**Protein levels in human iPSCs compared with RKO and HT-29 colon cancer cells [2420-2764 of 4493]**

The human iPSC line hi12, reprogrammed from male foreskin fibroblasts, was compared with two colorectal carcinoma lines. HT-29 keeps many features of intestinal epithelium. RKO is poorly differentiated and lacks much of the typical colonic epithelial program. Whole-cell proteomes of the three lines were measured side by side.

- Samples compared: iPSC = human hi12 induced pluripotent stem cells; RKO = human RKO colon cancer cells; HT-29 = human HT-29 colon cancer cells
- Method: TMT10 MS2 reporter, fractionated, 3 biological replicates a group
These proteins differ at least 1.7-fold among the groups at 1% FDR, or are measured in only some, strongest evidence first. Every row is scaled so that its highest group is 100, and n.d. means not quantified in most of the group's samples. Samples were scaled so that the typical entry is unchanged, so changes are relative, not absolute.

| symbol | iPSC | RKO | HT-29 |
| --- | --- | --- | --- |
| GPX1 | 100 | 41 | 51 |
| UBE3C | 40 | 100 | 67 |
| BAG1 | 52 | 36 | 100 |
| CENPC | 60 | 33 | 100 |
| EXOSC2 | 49 | 100 | 37 |
| TDP1 | 75 | 100 | 36 |
| PDHA1 | 100 | 58 | 47 |
| CD9 | 39 | 100 | 39 |
| MED7 | 100 | 51 | 28 |
| HSD17B11 | 26 | 100 | 38 |
| TMEM161A | 40 | 100 | 32 |
| AMPD2 | 60 | 100 | 44 |
| FEN1 | 47 | 53 | 100 |
| WRNIP1 | 43 | 75 | 100 |
| INPP5B | 100 | 38 | 45 |
| FN3K | 100 | 78 | 40 |
| MRFAP1 | 100 | 39 | 82 |
| ACTR5 | 77 | 43 | 100 |
| DERPC | 45 | 41 | 100 |
| PI4K2A | 42 | 100 | 36 |
| UQCRH | 79 | 100 | 34 |
| ADISSP | 47 | 36 | 100 |
| PNPO | 31 | 36 | 100 |
| RPL18 | 78 | 100 | 42 |
| SSBP1 | 48 | 46 | 100 |
| ZMYM4 | 100 | 45 | 49 |
| MAP2K4 | 82 | 100 | 40 |
| PM20D2 | 43 | 100 | 79 |
| CORO1A | 100 | 69 | 43 |
| STX8 | 63 | 100 | 43 |
| C17orf75 | 41 | 37 | 100 |
| DHX57 | 100 | 63 | 45 |
| OSBPL2 | 43 | 70 | 100 |
| COP1 | 46 | 35 | 100 |
| CYTH2 | 90 | 42 | 100 |
| RRN3/RRN3P2 | 41 | 100 | 50 |
| TMA16 | 100 | 50 | 44 |
| SCP2 | 46 | 58 | 100 |
| ACTR2 | 48 | 48 | 100 |
| ZC3H7B | 100 | 44 | 56 |
| KIAA0319L | 81 | 41 | 100 |
| HEATR5A | 100 | 33 | 37 |
| DNA2 | 93 | 100 | 40 |
| APOBEC3C | 49 | 100 | 13 |
| FLNA | 100 | 81 | 47 |
| HELLS | 100 | 49 | 40 |
| PEX6 | 44 | 18 | 100 |
| BTAF1 | 73 | 100 | 44 |
| FKBP4 | 46 | 100 | 56 |
| TSPAN6 | 100 | 63 | 31 |
| PTEN | 44 | 32 | 100 |
| ELP1 | 66 | 100 | 47 |
| TANGO6 | 62 | 100 | 37 |
| PANK3 | 45 | 100 | 27 |
| HECTD1 | 76 | 100 | 47 |
| NIPSNAP3A/NIPSNAP3B | 29 | 100 | 44 |
| RASAL2 | 100 | 42 | 76 |
| DLG1 | 73 | 47 | 100 |
| STRIP2 | 28 | 100 | 50 |
| CXXC1 | 82 | 100 | 41 |
| ANTXR1 | 100 | 31 | 36 |
| UCHL3 | 45 | 49 | 100 |
| PDE12 | 47 | 100 | 51 |
| AP4S1 | 100 | 37 | 61 |
| NSMCE2 | 49 | 43 | 100 |
| STIM2 | 42 | 41 | 100 |
| SH3GLB2 | 47 | 100 | 86 |
| DHX32 | 28 | 69 | 100 |
| SERINC1 | 62 | 100 | 36 |
| H1-2 | 41 | 100 | 82 |
| VPS4A | 45 | 100 | 45 |
| RNF6 | 26 | 100 | 66 |
| IGFBP4 | 76 | 25 | 100 |
| VPS36 | 45 | 48 | 100 |
| PKP4 | 72 | 46 | 100 |
| ACYP2 | 31 | 39 | 100 |
| ANAPC2 | 51 | 100 | 27 |
| NDUFB9 | 55 | 43 | 100 |
| RAI14 | 100 | 48 | 47 |
| MYO5C | 66 | 43 | 100 |
| MOB1A/MOB1B | 75 | 100 | 38 |
| CUL7 | 100 | 37 | 41 |
| RYBP | 100 | 69 | 44 |
| TLE5 | 72 | 100 | 29 |
| PROCR | 31 | 100 | 66 |
| HDGF | 47 | 71 | 100 |
| STOML2 | 50 | 100 | 43 |
| COMMD9 | 43 | 91 | 100 |
| LIPE | 41 | 35 | 100 |
| DENR | 62 | 41 | 100 |
| SOWAHC | 45 | 100 | 70 |
| KPNA2 | 100 | 48 | 52 |
| H1-5 | 63 | 42 | 100 |
| CSNK2A2 | 64 | 100 | 47 |
| EHBP1 | 100 | 46 | 90 |
| CSRP1 | 43 | 66 | 100 |
| STAT2 | 65 | 100 | 40 |
| SINHCAF | 100 | 44 | 65 |
| DDHD2 | 34 | 100 | 31 |
| TRIM32 | 52 | 100 | 43 |
| CAPN15 | 48 | 100 | 42 |
| NPC2 | 100 | 44 | 48 |
| CDC42EP1 | 35 | 79 | 100 |
| ERP29 | 100 | 48 | 86 |
| CLSTN1 | 66 | 41 | 100 |
| CARM1 | 69 | 100 | 45 |
| NEK6 | 49 | 36 | 100 |
| HLA-E | 39 | 100 | 57 |
| TRMU | 43 | 100 | 66 |
| VIRMA | 60 | 100 | 38 |
| PTDSS1 | 43 | 54 | 100 |
| CCDC77 | 72 | 100 | 32 |
| SECISBP2L | 40 | 100 | 70 |
| WASF2 | 56 | 47 | 100 |
| CHEK2 | 98 | 45 | 100 |
| PAK2 | 46 | 73 | 100 |
| ECI1 | 52 | 46 | 100 |
| LARS2 | 92 | 100 | 44 |
| FLVCR1 | 100 | 41 | 35 |
| PEX3 | 58 | 100 | 34 |
| SUMF2 | 43 | 53 | 100 |
| AMMECR1 | 41 | 32 | 100 |
| XPC | 100 | 60 | 43 |
| KRR1 | 41 | 100 | 61 |
| MAP1LC3B/MAP1LC3B2 | 100 | 90 | 36 |
| JMJD1C | 100 | 76 | 48 |
| RPS29 | 90 | 41 | 100 |
| PSMB2 | 63 | 100 | 44 |
| GTF2H1 | 43 | 50 | 100 |
| ETV6 | 100 | 33 | 56 |
| CMC4 | 41 | 100 | 30 |
| SLC27A1 | 32 | 100 | 38 |
| ID3 | 100 | 46 | 36 |
| CAB39L | 53 | 41 | 100 |
| NUP188 | 50 | 100 | 43 |
| PRIM2 | 100 | 87 | 47 |
| RBMS2 | 80 | 45 | 100 |
| RAB27A | 32 | 100 | 56 |
| ALAS1 | 48 | 100 | 46 |
| INO80B | 38 | 48 | 100 |
| RAB7A | 47 | 52 | 100 |
| ZCCHC4 | 39 | 100 | 29 |
| EFL1 | 33 | 100 | 39 |
| FKBP2 | 43 | 49 | 100 |
| SNX16 | 51 | 100 | 32 |
| RPRD1B | 43 | 79 | 100 |
| MMACHC | 38 | 100 | 53 |
| RBM28 | 46 | 100 | 65 |
| PPIF | 45 | 65 | 100 |
| ADK | 48 | 68 | 100 |
| ITGB1 | 50 | 100 | 49 |
| RAB4B | 56 | 32 | 100 |
| LRRFIP1 | 48 | 57 | 100 |
| TVP23B/TVP23C | 34 | 100 | 33 |
| TOP2B | 100 | 83 | 46 |
| CHAF1A | 100 | 71 | 45 |
| NHSL1 | 81 | 38 | 100 |
| NEO1 | 100 | 86 | 41 |
| C15orf40 | 35 | 86 | 100 |
| EIF3J | 49 | 57 | 100 |
| ESYT2 | 46 | 49 | 100 |
| USO1 | 100 | 48 | 57 |
| CHPF | 100 | 38 | 53 |
| PSAP | 77 | 44 | 100 |
| NPM3 | 35 | 100 | 30 |
| SAPCD2 | 44 | 100 | 72 |
| TPM3 | 88 | 45 | 100 |
| RBM7 | 63 | 44 | 100 |
| KATNA1 | 67 | 100 | 42 |
| NDUFAF7 | 100 | 45 | 87 |
| CBX5 | 100 | 44 | 51 |
| XPNPEP1 | 48 | 70 | 100 |
| PCDHGB5 | 100 | 56 | 13 |
| WEE1 | 100 | 43 | 45 |
| TARBP1 | 42 | 43 | 100 |
| GOLGA1 | 48 | 100 | 51 |
| FLCN | 100 | 43 | 39 |
| DTL | 100 | 49 | 50 |
| SPTY2D1 | 45 | 68 | 100 |
| ESRRA | 29 | 68 | 100 |
| TACC1 | 43 | 100 | 72 |
| PFKM | 43 | 100 | 46 |
| XYLB | 31 | 100 | 43 |
| MGAT5 | 43 | 90 | 100 |
| SLC33A1 | 84 | 100 | 38 |
| AFG2B | 55 | 35 | 100 |
| ZFP64 | 71 | 33 | 100 |
| FKBP1A | 51 | 46 | 100 |
| GEMIN4 | 78 | 100 | 47 |
| MORC2 | 100 | 42 | 60 |
| EIF2A | 49 | 59 | 100 |
| MAN1A1 | 36 | 37 | 100 |
| USP9X | 100 | 82 | 46 |
| ERP44 | 43 | 97 | 100 |
| MYCBP | 43 | 100 | 56 |
| LLPH | 43 | 100 | 22 |
| CHD8 | 100 | 53 | 47 |
| CDC25C | 100 | 58 | 24 |
| CLASRP | 38 | 100 | 36 |
| KIF20A | 100 | 40 | 54 |
| PPP2R5A | 50 | 40 | 100 |
| HMGB2 | 45 | 70 | 100 |
| WDR48 | 54 | 100 | 40 |
| GTPBP1 | 100 | 51 | 45 |
| SUCLG1 | 46 | 63 | 100 |
| FXR1 | 100 | 60 | 47 |
| DAXX | 100 | 46 | 64 |
| PSMC2 | 58 | 100 | 49 |
| RAB5A | 100 | 51 | 41 |
| CAPZA2 | 42 | 44 | 100 |
| FMR1 | 49 | 64 | 100 |
| ZMYM1 | 100 | 37 | 34 |
| CETN3 | 68 | 100 | 44 |
| SMARCD1 | 100 | 72 | 42 |
| REL | 40 | 41 | 100 |
| IFIH1 | 37 | 64 | 100 |
| SLC2A1 | 100 | 41 | 75 |
| BRD2 | 58 | 100 | 44 |
| PIGO | 55 | 37 | 100 |
| CALU | 59 | 100 | 41 |
| WDR18 | 100 | 56 | 44 |
| TNIP1 | 45 | 95 | 100 |
| AKAP9 | 72 | 48 | 100 |
| LENG9 | 28 | 100 | 47 |
| GPATCH11 | 41 | 100 | 81 |
| ACTC1 | 100 | 46 | 51 |
| NT5DC3 | 67 | 100 | 38 |
| TBCEL | 19 | 100 | 34 |
| SP1 | 50 | 45 | 100 |
| SACS | 100 | 35 | 39 |
| POTEE/POTEF/POTEI/… | 100 | 37 | 43 |
| ELMO2 | 80 | 100 | 46 |
| POLD3 | 100 | 48 | 100 |
| MRPL58 | 65 | 42 | 100 |
| ZBTB21 | 42 | 100 | 53 |
| PDP1 | 100 | 99 | 44 |
| SF3A2 | 100 | 46 | 67 |
| MGST3 | 100 | 33 | 37 |
| SCAP | 100 | 36 | 64 |
| DIAPH1 | 51 | 50 | 100 |
| ZFYVE16 | 48 | 100 | 67 |
| SCYL1 | 61 | 45 | 100 |
| DGAT1 | 40 | 100 | 33 |
| GOSR1 | 54 | 48 | 100 |
| CNOT10 | 90 | 100 | 41 |
| SHROOM1 | 38 | 100 | 77 |
| DNAJC30 | 40 | 100 | 62 |
| METTL13 | 100 | 75 | 47 |
| FBXO11 | 42 | 100 | 51 |
| RBM23 | 33 | 100 | 58 |
| PRR14L | 100 | 46 | 51 |
| TRIM44 | 34 | 62 | 100 |
| IBTK | 100 | 41 | 79 |
| RIOX1 | 100 | 79 | 40 |
| GTF3C4 | 58 | 100 | 49 |
| MIX23 | 79 | 43 | 100 |
| M6PR | 45 | 100 | 55 |
| AARSD1 | 69 | 43 | 100 |
| UBQLN1 | 43 | 100 | 41 |
| IFT74 | 69 | 44 | 100 |
| CCDC92 | 49 | 34 | 100 |
| LUM | 24 | 47 | 100 |
| GEMIN5 | 64 | 100 | 47 |
| PKD2 | 100 | 31 | 81 |
| SFXN1 | 47 | 55 | 100 |
| VCPIP1 | 51 | 100 | 49 |
| FAM50A | 49 | 51 | 100 |
| UBE2L6 | 100 | 44 | 26 |
| WDR1 | 75 | 49 | 100 |
| WDR83 | 61 | 35 | 100 |
| BABAM1 | 73 | 100 | 44 |
| DNAJB14 | 57 | 100 | 48 |
| RASSF1 | 32 | 54 | 100 |
| UFC1 | 42 | 100 | 37 |
| ARAF | 63 | 47 | 100 |
| MRPL55 | 51 | 38 | 100 |
| FOXJ3 | 46 | 100 | 38 |
| NPAT | 91 | 47 | 100 |
| PINX1 | 100 | 39 | 44 |
| SCAMP3 | 44 | 63 | 100 |
| MRPL35 | 50 | 36 | 100 |
| DNM1L | 50 | 100 | 51 |
| ORC4 | 90 | 100 | 42 |
| DCAF15 | 100 | 48 | 43 |
| RSAD1 | 60 | 100 | 37 |
| ZFAND5 | 69 | 35 | 100 |
| CBL | 100 | 52 | 44 |
| SURF2 | 68 | 39 | 100 |
| SLC7A5 | 100 | 49 | 41 |
| MDP1 | 90 | 31 | 100 |
| SLBP | 45 | 100 | 94 |
| STXBP5 | 30 | 58 | 100 |
| BCAR1 | 93 | 49 | 100 |
| STAG2 | 67 | 100 | 44 |
| ARF1/ARF3 | 51 | 100 | 39 |
| RIF1 | 100 | 49 | 69 |
| MRPL52 | 42 | 100 | 38 |
| STX2 | 100 | 36 | 57 |
| HEBP1 | 83 | 100 | 44 |
| HARS1 | 49 | 100 | 70 |
| NOP53 | 100 | 48 | 95 |
| ISOC2 | 67 | 31 | 100 |
| FASTKD3 | 57 | 100 | 36 |
| RANBP3 | 68 | 100 | 48 |
| SNAPC3 | 100 | 80 | 41 |
| TXNL4B | 40 | 100 | 43 |
| SH3GL1 | 100 | 88 | 50 |
| KHNYN | 46 | 100 | 93 |
| TMED3 | 60 | 33 | 100 |
| TRIM4 | 79 | 100 | 31 |
| CDCP1 | 38 | 100 | 58 |
| MED13 | 42 | 100 | 100 |
| RPAP2 | 100 | 42 | 56 |
| PKN2 | 43 | 100 | 81 |
| ECE1 | 56 | 49 | 100 |
| SNRPB2 | 60 | 100 | 47 |
| SHPK | 100 | 42 | 61 |
| DIS3 | 48 | 100 | 67 |
| ASB3 | 100 | 65 | 38 |
| UBXN7 | 100 | 44 | 50 |
| NRAS | 88 | 38 | 100 |
| ADSS2 | 95 | 50 | 100 |
| PHF8 | 55 | 100 | 43 |
| PACS2 | 100 | 39 | 100 |
| NUP50 | 77 | 100 | 49 |
| LCMT1 | 100 | 64 | 45 |
| ACLY | 100 | 49 | 65 |
| MGAT4B | 42 | 67 | 100 |
| HDAC3 | 73 | 19 | 100 |
| PBRM1 | 100 | 50 | 88 |
| WDFY2 | 100 | 60 | 38 |
| KRIT1 | 43 | 100 | 67 |
| NOP2 | 49 | 100 | 73 |
| ALDH18A1 | 50 | 100 | 82 |
| TOR4A | 47 | 100 | 100 |
| PRKACA | 37 | 100 | 80 |
| GID4 | 71 | 100 | 33 |
| ARHGAP45 | 36 | 64 | 100 |
| UNC13B | 100 | 44 | 49 |
| RNPEP | 68 | 46 | 100 |
| DAZAP1 | 75 | 42 | 100 |
| PICK1 | 100 | 44 | 98 |
| STIM1 | 44 | 82 | 100 |
| JPH1 | 100 | 64 | 45 |
| DCAF10 | 59 | 35 | 100 |